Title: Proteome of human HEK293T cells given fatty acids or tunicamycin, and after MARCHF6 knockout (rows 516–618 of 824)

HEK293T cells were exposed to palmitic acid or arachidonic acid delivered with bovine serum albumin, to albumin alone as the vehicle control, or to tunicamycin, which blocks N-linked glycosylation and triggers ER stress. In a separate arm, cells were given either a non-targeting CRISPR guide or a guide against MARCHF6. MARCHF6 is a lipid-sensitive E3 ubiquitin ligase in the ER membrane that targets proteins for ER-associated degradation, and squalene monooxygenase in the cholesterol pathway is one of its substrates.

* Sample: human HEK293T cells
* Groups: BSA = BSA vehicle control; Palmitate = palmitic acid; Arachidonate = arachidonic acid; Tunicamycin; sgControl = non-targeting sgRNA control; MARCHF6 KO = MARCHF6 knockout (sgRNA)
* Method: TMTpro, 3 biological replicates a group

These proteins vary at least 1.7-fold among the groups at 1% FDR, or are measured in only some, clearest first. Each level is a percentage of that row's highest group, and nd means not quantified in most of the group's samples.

gene_name,protein_id,description,BSA,Palmitate,Arachidonate,Tunicamycin,sgControl,MARCHF6 KO
SUB1,P53999,Activated RNA polymerase II transcriptional coactivator p15,78,100,66,81,59,48
RPS14,A0A2R8Y811,40S ribosomal protein S14,100,78,79,83,56,68
TSC2,A0A2R8YDR3,Tuberin,55,53,64,54,100,85
AAGAB,Q6PD74,Alpha- and gamma-adaptin-binding protein p34,52,63,63,62,100,89
NCAPG,Q9BPX3,Condensin complex subunit 3,63,57,69,69,100,96
IPO11,F8WDV0,Importin-11,42,44,60,49,100,92
SARAF,Q96BY9,Store-operated calcium entry-associated regulatory factor,90,52,86,77,77,100
EIF4A1,P60842,Eukaryotic initiation factor 4A-I,61,57,63,63,94,100
FAHD1,Q6P587,"Oxaloacetate tautomerase FAHD1, mitochondrial",48,45,51,73,100,98
DDR2,Q16832,Discoidin domain-containing receptor 2,87,100,79,87,62,49
CALU,O43852,Calumenin,100,58,95,95,80,89
BIRC6,Q9NR09,Dual E2 ubiquitin-conjugating enzyme/E3 ubiquitin-protein ligase BIRC6,62,56,67,60,100,93
GJA1,P17302,Gap junction alpha-1 protein,70,100,55,66,66,58
PSMG1,O95456,Proteasome assembly chaperone 1,52,52,45,61,100,84
VAMP8,Q9BV40,Vesicle-associated membrane protein 8,80,86,69,100,85,54
SLC38A1,Q9H2H9,Sodium-coupled neutral amino acid symporter 1,71,100,78,64,56,60
SPRY1,D6RHD2,Protein sprouty homolog 1,68,100,77,66,51,53
GOLPH3L,Q9H4A5,Golgi phosphoprotein 3-like,46,100,56,56,67,80
COX6B1,P14854,Cytochrome c oxidase subunit 6B1,74,39,80,69,49,100
ARFIP2,P53365,Arfaptin-2,64,69,100,53,65,72
MTDH,Q86UE4,Protein LYRIC,100,57,98,93,84,100
ORMDL1,Q9P0S3,ORM1-like protein 1,64,53,72,66,63,100
MARCKSL1,P49006,MARCKS-related protein,54,100,55,65,86,72
IFNGR1,A0A2R8YFL3,Interferon gamma receptor 1,84,100,61,75,63,54
NUF2,Q9BZD4,Kinetochore protein Nuf2,60,53,61,66,100,82
AAR2,Q9Y312,Protein AAR2 homolog,57,54,60,54,100,91
NPTX2,P47972,Neuronal pentraxin-2,64,100,68,73,68,57
NUDT21,O43809,Cleavage and polyadenylation specificity factor subunit 5,58,100,65,65,56,52
EFNB1,P98172,Ephrin-B1,50,100,57,59,54,52
B2M,P61769,Beta-2-microglobulin,74,100,61,69,70,56
NEK9,Q8TD19,Serine/threonine-protein kinase Nek9,50,59,64,61,94,100
METAP2,P50579,Methionine aminopeptidase 2,60,65,53,61,100,90
LUC7L3,O95232,Luc7-like protein 3,62,100,90,71,68,53
RACK1,P63244,Small ribosomal subunit protein RACK1,100,75,80,81,57,71
PRDX4,Q13162,Peroxiredoxin-4,100,56,95,96,82,96
HSPA1B,A0A0G2JIW1,Heat shock 70 kDa protein 1B,61,57,70,59,80,100
H2AZ2,Q71UI9,Histone H2A.V,57,52,86,53,100,92
MSH2,P43246,DNA mismatch repair protein Msh2,57,56,55,60,100,89
NOB1,Q9ULX3,RNA-binding protein NOB1,58,100,56,65,96,86
SEC23B,Q15437,Protein transport protein Sec23B,51,100,53,54,66,63
HNRNPUL1,M0R3F1,Heterogeneous nuclear ribonucleoprotein U-like protein 1,75,71,51,62,77,100
EXOC4,Q96A65,Exocyst complex component 4,55,60,65,60,100,87
TANGO6,Q9C0B7,Transport and Golgi organization protein 6 homolog,58,55,66,59,100,89
SRSF5,Q13243,Serine/arginine-rich splicing factor 5,100,84,73,75,51,74
NUMB,P49757,Protein numb homolog,59,100,60,60,72,51
MED23,Q9ULK4,Mediator of RNA polymerase II transcription subunit 23,67,54,62,65,100,100
EXOC2,Q96KP1,Exocyst complex component 2,60,56,69,63,100,90
CMTM4,Q8IZR5,CKLF-like MARVEL transmembrane domain-containing protein 4,42,100,60,47,53,46
RPS9,A0A024R4M0,40S ribosomal protein S9,100,75,78,77,57,67
HMGB1,P09429,High mobility group protein B1,100,50,36,88,60,54
RTF1,Q92541,RNA polymerase-associated protein RTF1 homolog,58,53,52,59,94,100
LMTK2,Q8IWU2,Serine/threonine-protein kinase LMTK2,68,82,57,87,100,56
MYO5A,Q9Y4I1,Unconventional myosin-Va,62,100,65,77,64,43
NPTX1,Q15818,Neuronal pentraxin-1,88,55,100,79,93,98
NOC4L,Q9BVI4,Nucleolar complex protein 4 homolog,75,50,49,65,100,85
SGPL1,O95470,Sphingosine-1-phosphate lyase 1,87,57,81,83,76,100
HEATR6,A0A087WXZ7,HEAT repeat-containing protein 6,57,59,69,61,100,93
COG3,Q96JB2,Conserved oligomeric Golgi complex subunit 3,50,100,64,50,83,75
SRSF4,A0A0D9SEM4,Serine/arginine-rich-splicing factor 4,91,100,72,63,40,65
CCZ1B,P86790,Vacuolar fusion protein CCZ1 homolog B,46,57,59,54,100,80
PTPN9,A0A0A0MR09,Tyrosine-protein phosphatase non-receptor type 9,71,83,100,64,46,59
DDX50,Q9BQ39,ATP-dependent RNA helicase DDX50,59,100,68,61,62,58
FHOD1,Q9Y613,FH1/FH2 domain-containing protein 1,64,58,54,68,100,100
PAK2,Q13177,Serine/threonine-protein kinase PAK 2,51,62,62,65,100,98
TAOK1,Q7L7X3,Serine/threonine-protein kinase TAO1,51,100,46,46,65,55
PPIL1,Q9Y3C6,Peptidyl-prolyl cis-trans isomerase-like 1,48,100,77,58,55,50
PICALM,Q13492,Phosphatidylinositol-binding clathrin assembly protein,58,97,68,64,100,86
H2BC18,Q5QNW6,Histone H2B type 2-F,55,47,85,58,100,90
FUCA2,Q9BTY2,Plasma alpha-L-fucosidase,100,56,87,91,79,87
RPS19,P39019,Small ribosomal subunit protein eS19,100,74,75,73,51,65
HIRA,P54198,Protein HIRA,61,100,73,65,56,45
TTC1,Q99614,Tetratricopeptide repeat protein 1,80,53,80,69,58,100
VTA1,A0A087WY55,"Chromosome 6 open reading frame 55, isoform CRA_b",54,65,64,62,100,88
ARHGAP17,Q68EM7,Rho GTPase-activating protein 17,57,73,58,57,98,100
PRPF38A,Q8NAV1,Pre-mRNA-splicing factor 38A,40,100,66,56,40,37
RRP1,P56182,Ribosomal RNA processing protein 1 homolog A,100,62,50,69,77,72
STAT3,P40763,Signal transducer and activator of transcription 3,57,56,71,63,100,89
PLEKHA5,Q9HAU0,Pleckstrin homology domain-containing family A member 5,70,100,66,75,90,52
ARFRP1,Q13795,ADP-ribosylation factor-related protein 1,60,100,57,55,55,67
TBK1,Q9UHD2,Serine/threonine-protein kinase TBK1,56,61,73,67,100,99
EXO1,Q9UQ84,Exonuclease 1,78,100,66,72,84,53
SDCBP,G5EA09,"Syndecan binding protein (Syntenin), isoform CRA_a",58,94,65,65,100,82
TMBIM6,F8VSI7,Bax inhibitor 1,87,79,100,83,71,53
ZDHHC3,F8W6M3,Palmitoyltransferase,53,100,61,54,57,71
SEC24D,E9PDM8,Protein transport protein Sec24D,51,100,52,49,97,87
FUS,P35637,RNA-binding protein FUS,66,100,71,64,45,57
EXOC3,O60645,Exocyst complex component 3,59,53,63,61,100,78
ZNF691,Q5VV50,Zinc finger protein 691,62,100,74,66,65,50
STX7,O15400,Syntaxin-7,78,100,63,94,95,57
SLC11A2,A0A2R8YD71,Natural resistance-associated macrophage protein 2,90,100,70,94,94,56
SERPINE2,P07093,Glia-derived nexin,52,100,70,64,68,54
UTP14A,Q9BVJ6,U3 small nucleolar RNA-associated protein 14 homolog A,100,75,58,66,64,54
ZNF24,P17028,Zinc finger protein 24,80,100,69,75,77,48
H3-3A,P84243,Histone H3.3,58,60,100,56,95,97
MCMBP,Q9BTE3,Mini-chromosome maintenance complex-binding protein,64,72,52,58,100,100
HINT3,Q9NQE9,Adenosine 5'-monophosphoramidase HINT3,52,67,100,60,44,66
DGKZ,E9PNL8,Diacylglycerol kinase,81,100,69,75,69,52
RAP1BL,A6NIZ1,Ras-related protein Rap-1b-like protein,72,71,49,100,89,60
FSCN1,Q16658,Fascin,50,100,63,48,59,61
COPS2,P61201,COP9 signalosome complex subunit 2,57,67,67,65,100,96
PXK,W5RWE6,PX domain-containing protein kinase-like protein,70,100,82,86,86,56
NDC80,O14777,Kinetochore protein NDC80 homolog,57,69,56,65,100,82
BUB1B,O60566,Mitotic checkpoint serine/threonine-protein kinase BUB1 beta,50,58,57,57,89,100